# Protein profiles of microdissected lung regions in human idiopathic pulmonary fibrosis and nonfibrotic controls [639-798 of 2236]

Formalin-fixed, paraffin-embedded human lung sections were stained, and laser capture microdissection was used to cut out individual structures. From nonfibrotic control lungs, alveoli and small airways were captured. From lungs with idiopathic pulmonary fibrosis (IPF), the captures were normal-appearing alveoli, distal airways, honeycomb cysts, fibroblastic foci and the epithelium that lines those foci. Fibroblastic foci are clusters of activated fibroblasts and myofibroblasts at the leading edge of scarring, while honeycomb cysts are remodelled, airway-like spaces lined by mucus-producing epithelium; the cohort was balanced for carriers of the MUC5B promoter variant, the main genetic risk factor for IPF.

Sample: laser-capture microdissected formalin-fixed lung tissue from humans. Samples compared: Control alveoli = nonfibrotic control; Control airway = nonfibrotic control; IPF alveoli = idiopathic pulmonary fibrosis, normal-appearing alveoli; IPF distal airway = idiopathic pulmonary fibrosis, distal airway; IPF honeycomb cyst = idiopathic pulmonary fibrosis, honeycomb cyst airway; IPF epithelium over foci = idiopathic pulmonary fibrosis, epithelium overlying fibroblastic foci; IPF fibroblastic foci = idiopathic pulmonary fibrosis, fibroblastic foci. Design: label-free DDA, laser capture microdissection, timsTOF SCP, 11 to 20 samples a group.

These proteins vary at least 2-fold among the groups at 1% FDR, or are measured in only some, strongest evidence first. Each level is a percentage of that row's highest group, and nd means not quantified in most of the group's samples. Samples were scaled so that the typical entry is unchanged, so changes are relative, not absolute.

| Gene name | Name | Control alveoli | Control airway | IPF alveoli | IPF distal airway | IPF honeycomb cyst | IPF epithelium over foci | IPF fibroblastic foci |
| --- | --- | --- | --- | --- | --- | --- | --- | --- |
| ALDH1B1 | Aldehyde dehydrogenase X, mitochondrial | 30 | 5 | 32 | 21 | 20 | 15 | 100 |
| CARMIL1 | F-actin-uncapping protein LRRC16A | nd | nd | 100 | nd | 7 | nd | nd |
| LTF | Lactotransferrin | 100 | 15 | 61 | 13 | 22 | 22 | 29 |
| PRR12 | Proline-rich protein 12 | nd | nd | nd | 12 | nd | 12 | 100 |
| LIMCH1 | LIM and calponin homology domains-containing protein 1 | 100 | nd | 70 | 11 | 8 | 18 | 37 |
| PTGFRN | Prostaglandin F2 receptor negative regulator | nd | 30 | 17 | 33 | 36 | 52 | 100 |
| PRPF31 | U4/U6 small nuclear ribonucleoprotein Prp31 | nd | 67 | nd | 100 | 86 | 51 | 16 |
| CA1 | Carbonic anhydrase 1 | 100 | 13 | 63 | 11 | 21 | 43 | 41 |
| IQGAP2 | Ras GTPase-activating-like protein IQGAP2 | nd | 27 | 17 | 100 | 55 | 19 | 10 |
| PAXX | Protein PAXX | 65 | 100 | 94 | 74 | 59 | 72 | 25 |
| DIABLO | Diablo IAP-binding mitochondrial protein | 34 | 77 | 29 | 100 | 80 | 40 | 26 |
| IFI16 | Gamma-interferon-inducible protein 16 | nd | 10 | 13 | 54 | 100 | 22 | 40 |
| ITPR3 | Inositol 1,4,5-trisphosphate-gated calcium channel ITPR3 | nd | 9 | 35 | 6 | 15 | 100 | 13 |
| SMARCA5 | SWI/SNF-related matrix-associated actin-dependent regulator of chromatin subfamily A member 5 | nd | 96 | 43 | 100 | 83 | 52 | 27 |
| PITHD1 | PITH domain-containing protein 1 | 100 | 44 | 66 | 71 | 64 | 54 | 13 |
| KLC4 | Kinesin light chain 4 | nd | 91 | 19 | 93 | 100 | 45 | nd |
| DUSP3 | Dual specificity protein phosphatase 3 | nd | nd | 35 | 22 | 24 | 34 | 100 |
| MTA2 | Metastasis-associated protein MTA2 | nd | 67 | 56 | 52 | 71 | 100 | 16 |
| NDRG1 | Protein NDRG1 | 100 | 36 | 90 | 23 | 67 | 29 | 90 |
| EHD4 | EH domain-containing protein 4 | 100 | 32 | 82 | 28 | 25 | 35 | 49 |
| ANK1 | Ankyrin-1 | 56 | nd | 100 | nd | 6 | 52 | 7 |
| CRTAP | Cartilage-associated protein | nd | nd | nd | nd | nd | 9 | 100 |
| FARSB | Phenylalanine--tRNA ligase beta subunit | nd | 40 | 14 | 63 | 62 | 14 | 100 |
| TRA2B | Transformer-2 protein homolog beta | 55 | 100 | 52 | 88 | 65 | 58 | 24 |
| HAL | Histidine ammonia-lyase | 100 | 23 | 44 | 9 | 10 | 43 | 6 |
| OXSR1 | Serine/threonine-protein kinase OSR1 | nd | 9 | 100 | 23 | 20 | 15 | 28 |
| FTL | Ferritin light chain | 100 | 15 | 85 | 10 | 18 | 58 | 76 |
| ACOT7 | Cytosolic acyl coenzyme A thioester hydrolase | nd | nd | 100 | 13 | 26 | 51 | 17 |
| DNAJC7 | DnaJ homolog subfamily C member 7 | nd | 100 | nd | 58 | 48 | 22 | 12 |
| PDIA4 | Protein disulfide-isomerase A4 | 26 | 56 | 39 | 79 | 94 | 70 | 100 |
| ACSL1 | Long-chain-fatty-acid--CoA ligase 1 | 100 | 21 | 52 | 15 | 25 | 59 | 12 |
| HSPE1 | 10 kDa heat shock protein, mitochondrial | 27 | 80 | 41 | 100 | 72 | 51 | 77 |
| TYMP | Thymidine phosphorylase | 100 | 38 | 53 | 15 | 17 | 43 | 20 |
| EEF1B2 | Elongation factor 1-beta | 25 | 45 | 51 | 54 | 55 | 42 | 100 |
| IGKV3-20 | Immunoglobulin kappa variable 3-20 | 57 | 23 | 92 | 19 | 44 | 95 | 100 |
| UBXN1 | UBX domain-containing protein 1 | 76 | 100 | 82 | 47 | 55 | 69 | 28 |
| TMEM109 | Voltage-gated monoatomic cation channel TMEM109 | 71 | 44 | 66 | 36 | 39 | 29 | 100 |
| NUMA1 | Nuclear mitotic apparatus protein 1 | 21 | 76 | 27 | 100 | 90 | 44 | 33 |
| RBM4 | RNA-binding protein 4 | nd | 27 | 11 | 27 | 22 | 26 | 100 |
| NAPRT | Nicotinate phosphoribosyltransferase | 87 | 100 | 82 | 81 | 82 | 79 | 28 |
| LSP1 | Lymphocyte-specific protein 1 | nd | nd | 63 | 21 | 12 | 36 | 100 |
| PHGDH | D-3-phosphoglycerate dehydrogenase | 55 | 80 | 27 | 74 | 50 | 26 | 100 |
| UBR4 | E3 ubiquitin-protein ligase UBR4 | nd | 66 | 45 | 74 | 100 | 49 | 16 |
| PPP2R5E | Serine/threonine-protein phosphatase 2A 56 kDa regulatory subunit epsilon isoform | nd | 5 | nd | 7 | 4 | 100 | 6 |
| UGT1A6 | UDP-glucuronosyltransferase 1A6 | nd | nd | nd | 5 | 16 | 10 | 100 |
| ALYREF | THO complex subunit 4 | 25 | 100 | 18 | 80 | 50 | 60 | 19 |
| MICU2 | Calcium uptake protein 2, mitochondrial | nd | 25 | nd | 5 | 1 | 100 | nd |
| RANBP2 | E3 SUMO-protein ligase RanBP2 | nd | 29 | 5 | 66 | 100 | 10 | 11 |
| CPSF6 | Cleavage and polyadenylation specificity factor subunit 6 | 32 | 100 | 33 | 82 | 64 | 45 | 26 |
| NCL | Nucleolin | 34 | 64 | 32 | 79 | 74 | 40 | 100 |
| SNRPA | U1 small nuclear ribonucleoprotein A | nd | 67 | 23 | 100 | 74 | 46 | 62 |
| CCT7 | T-complex protein 1 subunit eta | 31 | 89 | 24 | 100 | 78 | 38 | 56 |
| SRSF2 | Serine/arginine-rich splicing factor 2 | 27 | 75 | 34 | 100 | 69 | 54 | 45 |
| ACO1 | Cytoplasmic aconitate hydratase | nd | 19 | nd | 34 | 55 | 23 | 100 |
| ATP2A3 | Sarcoplasmic/endoplasmic reticulum calcium ATPase 3 | nd | 100 | 22 | 78 | 97 | 19 | nd |
| ARHGDIB | Rho GDP-dissociation inhibitor 2 | 58 | 27 | 76 | 27 | 41 | 41 | 100 |
| SARS1 | Serine--tRNA ligase, cytoplasmic | nd | 19 | 23 | 66 | 100 | 35 | 100 |
| MRC1 | Macrophage mannose receptor 1 | 13 | nd | 20 | nd | 9 | 100 | 61 |
| SCIN | Scinderin | nd | 49 | 17 | 41 | 33 | nd | 100 |
| TAP1 | Antigen peptide transporter 1 | 100 | 29 | 94 | 16 | 35 | 65 | 27 |
| WARS1 | Tryptophan--tRNA ligase, cytoplasmic | 48 | 22 | 100 | 26 | 25 | 29 | 43 |
| CTNNB1 | Catenin beta-1 | 62 | 88 | 100 | 99 | 95 | 82 | 33 |
| MATR3 | Matrin-3 | 27 | 100 | 31 | 94 | 71 | 67 | 38 |
| HIBADH | 3-hydroxyisobutyrate dehydrogenase, mitochondrial | nd | 80 | 29 | 100 | 59 | 32 | 39 |
| FABP5 | Fatty acid-binding protein 5 | 100 | 29 | 66 | 15 | 13 | 25 | 20 |
| LRPPRC | Leucine-rich PPR motif-containing protein, mitochondrial | 28 | 71 | 29 | 100 | 91 | 49 | 30 |
| LMO7 | LIM domain only protein 7 | 100 | 70 | 91 | 57 | 47 | 63 | 20 |
| CNDP2 | Cytosolic non-specific dipeptidase | 50 | 100 | 57 | 94 | 85 | 64 | 37 |
| IK | Protein Red | 100 | 5 | nd | 7 | 5 | nd | nd |
| LXN | Latexin | 36 | 100 | 42 | 72 | 63 | 20 | 74 |
| ARPC4 | Actin-related protein 2/3 complex subunit 4 | 93 | 43 | 100 | 38 | 39 | 94 | 69 |
| HNRNPM | Heterogeneous nuclear ribonucleoprotein M | 47 | 100 | 49 | 83 | 64 | 64 | 36 |
| NT5DC1 | 5'-nucleotidase domain-containing protein 1 | nd | 100 | nd | 92 | 59 | 22 | nd |
| ACTBL2 | Beta-actin-like protein 2 | 100 | 5 | 16 | 2 | 5 | 54 | 21 |
| RBM12B | RNA-binding protein 12B | nd | nd | nd | 17 | 8 | 36 | 100 |
| KTN1 | Kinectin | 16 | 46 | 19 | 100 | 68 | 35 | 42 |
| CAPN7 | Calpain-7 | 100 | 69 | 69 | 7 | 8 | 61 | nd |
| ALDH3A1 | Aldehyde dehydrogenase, dimeric NADP-preferring | nd | 100 | nd | 94 | 92 | 11 | nd |
| DBT | Lipoamide acyltransferase component of branched-chain alpha-keto acid dehydrogenase complex, mitochondrial | 100 | 3 | nd | 6 | 4 | 3 | 7 |
| HNRNPUL2 | Heterogeneous nuclear ribonucleoprotein U-like protein 2 | nd | 34 | 16 | 93 | 100 | 57 | 74 |
| PNP | Purine nucleoside phosphorylase | 100 | 25 | 48 | 16 | 15 | 37 | 18 |
| SUCLA2 | Succinate--CoA ligase [ADP-forming] subunit beta, mitochondrial | nd | 29 | 22 | 95 | 96 | 22 | 100 |
| CPT1A | Carnitine O-palmitoyltransferase 1, liver isoform | 74 | 100 | 71 | 76 | 60 | 67 | 28 |
| MYOF | Myoferlin | 19 | 30 | 42 | 36 | 62 | 100 | 81 |
| LARS1 | Leucine--tRNA ligase, cytoplasmic | nd | 62 | 20 | 82 | 100 | 34 | 38 |
| UPP1 | Uridine phosphorylase 1 | nd | nd | nd | nd | nd | 14 | 100 |
| STXBP3 | Syntaxin-binding protein 3 | nd | nd | 82 | 100 | 93 | nd | 17 |
| ACTN4 | Alpha-actinin-4 | 65 | 45 | 70 | 43 | 46 | 83 | 100 |
| FNTA | Protein farnesyltransferase/geranylgeranyltransferase type-1 subunit alpha | nd | 97 | nd | 21 | 17 | 100 | 8 |
| TRA2A | Transformer-2 protein homolog alpha | 50 | 100 | 54 | 80 | 58 | 83 | 26 |
| COX7A2 | Cytochrome c oxidase subunit 7A2, mitochondrial | 67 | 100 | 55 | 81 | 81 | 69 | 30 |
| RALGAPA2 | Ral GTPase-activating protein subunit alpha-2 | 43 | 8 | 100 | 20 | 21 | 24 | 40 |
| DHX15 | ATP-dependent RNA helicase DHX15 | 49 | 100 | 34 | 92 | 78 | 79 | 27 |
| DNAJC3 | DnaJ homolog subfamily C member 3 | nd | nd | nd | 56 | 100 | 35 | 16 |
| MTPN | Myotrophin | 44 | 37 | 52 | 38 | 35 | 44 | 100 |
| SCRN1 | Secernin-1 | nd | 67 | 21 | 100 | 62 | 36 | 39 |
| GIMAP1 | GTPase IMAP family member 1 | 100 | nd | 70 | nd | nd | 23 | 26 |
| CNPY2 | Protein canopy homolog 2 | 70 | 20 | 11 | 11 | 12 | 100 | 7 |
| RAB21 | Ras-related protein Rab-21 | 100 | 41 | 72 | 35 | 44 | 64 | 33 |
| SH3PXD2B | SH3 and PX domain-containing protein 2B | nd | nd | nd | nd | 12 | 35 | 100 |
| IGKV2-28 | Immunoglobulin kappa variable 2-28 | 73 | 21 | 88 | 28 | 31 | 78 | 100 |
| CP | Ceruloplasmin | 36 | 16 | 49 | 33 | 61 | 46 | 100 |
| S100A8 | Protein S100-A8 | 100 | 31 | 72 | 25 | 17 | 33 | 75 |
| FUBP1 | Far upstream element-binding protein 1 | 53 | 100 | 68 | 92 | 82 | 85 | 33 |
| PSMB7 | Proteasome subunit beta type-7 | 30 | 19 | 12 | 48 | 57 | 13 | 100 |
| CCAR1 | Cell division cycle and apoptosis regulator protein 1 | nd | 66 | nd | 100 | 92 | 65 | 17 |
| SERPINA3 | Alpha-1-antichymotrypsin | 100 | 30 | 80 | 23 | 23 | 67 | 91 |
| EPB41L1 | Band 4.1-like protein 1 | nd | 13 | nd | 95 | 100 | nd | 8 |
| DGKA | Diacylglycerol kinase alpha | nd | 84 | nd | 34 | 22 | 100 | 9 |
| ATP5PD | ATP synthase peripheral stalk subunit d, mitochondrial | 26 | 27 | 22 | 32 | 28 | 25 | 100 |
| YBX3 | Y-box-binding protein 3 | 26 | 67 | 21 | 100 | 88 | 33 | 64 |
| DNAJB2 | DnaJ homolog subfamily B member 2 | nd | 100 | 68 | 100 | 79 | 79 | 29 |
| EIF6 | Eukaryotic translation initiation factor 6 | 100 | 34 | 43 | 16 | 11 | 31 | 14 |
| ADPRS | ADP-ribosylhydrolase ARH3 | nd | 68 | 48 | 58 | 81 | 100 | 26 |
| JUP | Junction plakoglobin | 100 | 33 | 37 | 15 | 15 | 26 | 10 |
| CDH1 | Cadherin-1 | nd | 100 | 15 | 56 | 45 | 58 | 9 |
| PYGL | Glycogen phosphorylase, liver form | nd | 17 | 27 | 28 | 18 | 30 | 100 |
| PBLD | Phenazine biosynthesis-like domain-containing protein | nd | 14 | 100 | 16 | 10 | 79 | nd |
| PPM1F | Protein phosphatase 1F | 100 | nd | 65 | 13 | 12 | 25 | 26 |
| ACBD3 | Golgi resident protein GCP60 | nd | 61 | 41 | 85 | 100 | 58 | 26 |
| ATP6V0A1 | V-type proton ATPase 116 kDa subunit a 1 | 91 | 38 | 88 | 17 | 33 | 100 | nd |
| UGP2 | UTP--glucose-1-phosphate uridylyltransferase | 22 | 51 | 27 | 74 | 72 | 57 | 100 |
| TRIM29 | Tripartite motif-containing protein 29 | 16 | 46 | 12 | 54 | 100 | 27 | nd |
| PSMB4 | Proteasome subunit beta type-4 | 100 | 54 | 63 | 30 | 33 | 44 | 22 |
| SRRT | Serrate RNA effector molecule homolog | nd | 50 | 22 | 100 | 90 | 25 | 19 |
| SNX3 | Sorting nexin-3 | 100 | 46 | 81 | 40 | 41 | 58 | 95 |
| SOD3 | Extracellular superoxide dismutase [Cu-Zn] | nd | 44 | 88 | 28 | 18 | 72 | 100 |
| SNRPF | Small nuclear ribonucleoprotein F | 73 | 100 | 52 | 79 | 77 | 75 | 27 |
| SNRPD1 | Small nuclear ribonucleoprotein Sm D1 | 32 | 100 | 32 | 69 | 59 | 65 | 26 |
| CES1 | Liver carboxylesterase 1 | 36 | 95 | 56 | 97 | 39 | 21 | 100 |
| PLBD1 | Phospholipase B-like 1 | 100 | 54 | 49 | 15 | 13 | 32 | 9 |
| KIF5B | Kinesin-1 heavy chain | nd | 34 | 23 | 92 | 84 | 51 | 100 |
| AP1G1 | AP-1 complex subunit gamma-1 | 46 | 71 | 42 | 100 | 98 | 67 | 25 |
| TPP1 | Tripeptidyl-peptidase 1 | 99 | 76 | 66 | 47 | 35 | 100 | 22 |
| RAC2 | Ras-related C3 botulinum toxin substrate 2 | nd | nd | nd | 19 | 32 | 54 | 100 |
| A1BG | Alpha-1B-glycoprotein | nd | nd | 53 | 14 | 17 | 45 | 100 |
| SOD2 | Superoxide dismutase [Mn], mitochondrial | 26 | 23 | 46 | 41 | 45 | 24 | 100 |
| IGLV3-21 | Immunoglobulin lambda variable 3-21 | 61 | 22 | 94 | 28 | 48 | 90 | 100 |
| CPM | Carboxypeptidase M | 100 | 55 | 82 | 17 | 12 | 77 | 18 |
| RBMX | RNA-binding motif protein, X chromosome | 33 | 79 | 43 | 100 | 73 | 56 | 45 |
| ATP1A1 | Sodium/potassium-transporting ATPase subunit alpha-1 | 27 | 100 | 36 | 54 | 78 | 37 | 26 |
| WASHC5 | WASH complex subunit 5 | nd | 46 | nd | 5 | 39 | 10 | 100 |
| G6PD | Glucose-6-phosphate 1-dehydrogenase | 57 | 25 | 59 | 17 | 25 | 100 | 39 |
| EIF4B | Eukaryotic translation initiation factor 4B | nd | 61 | 18 | 78 | 75 | 19 | 100 |
| VAMP3 | Vesicle-associated membrane protein 3 | 100 | 41 | 91 | 27 | 30 | 47 | 40 |
| GAS2L2 | GAS2-like protein 2 | 76 | 100 | 69 | 97 | 45 | 29 | 28 |
| IVD | Isovaleryl-CoA dehydrogenase, mitochondrial | 48 | 74 | 63 | 100 | 92 | 84 | 28 |
| CAT | Catalase | 100 | 32 | 69 | 22 | 23 | 41 | 23 |
| CFHR1 | Complement factor H-related protein 1 | nd | nd | nd | nd | nd | 19 | 100 |
| APPL2 | DCC-interacting protein 13-beta | nd | 82 | nd | 100 | 63 | 18 | 24 |
| TMEM43 | Transmembrane protein 43 | 68 | 46 | 53 | 33 | 44 | 56 | 100 |
| PARP1 | Poly [ADP-ribose] polymerase 1 | nd | 100 | 16 | 100 | 91 | 54 | 25 |
| CD9 | CD9 antigen | 19 | 20 | 22 | 31 | 35 | 19 | 100 |
| FARSA | Phenylalanine--tRNA ligase alpha subunit | nd | 100 | 37 | 89 | 91 | 46 | 24 |
| GPD1 | Glycerol-3-phosphate dehydrogenase [NAD(+)], cytoplasmic | nd | nd | 60 | 21 | 16 | 100 | 12 |
| VPS11 | Vacuolar protein sorting-associated protein 11 homolog | nd | nd | nd | 11 | 19 | 100 | 8 |
| RSPH4A | Radial spoke head protein 4 homolog A | nd | 78 | nd | 100 | 31 | nd | nd |
| MXRA7 | Matrix-remodeling-associated protein 7 | nd | nd | nd | 21 | nd | nd | 100 |
| QARS1 | Glutamine--tRNA ligase | nd | 46 | 15 | 83 | 100 | 33 | 47 |
| KNG1 | Kininogen-1 | 22 | nd | 38 | 17 | 22 | 37 | 100 |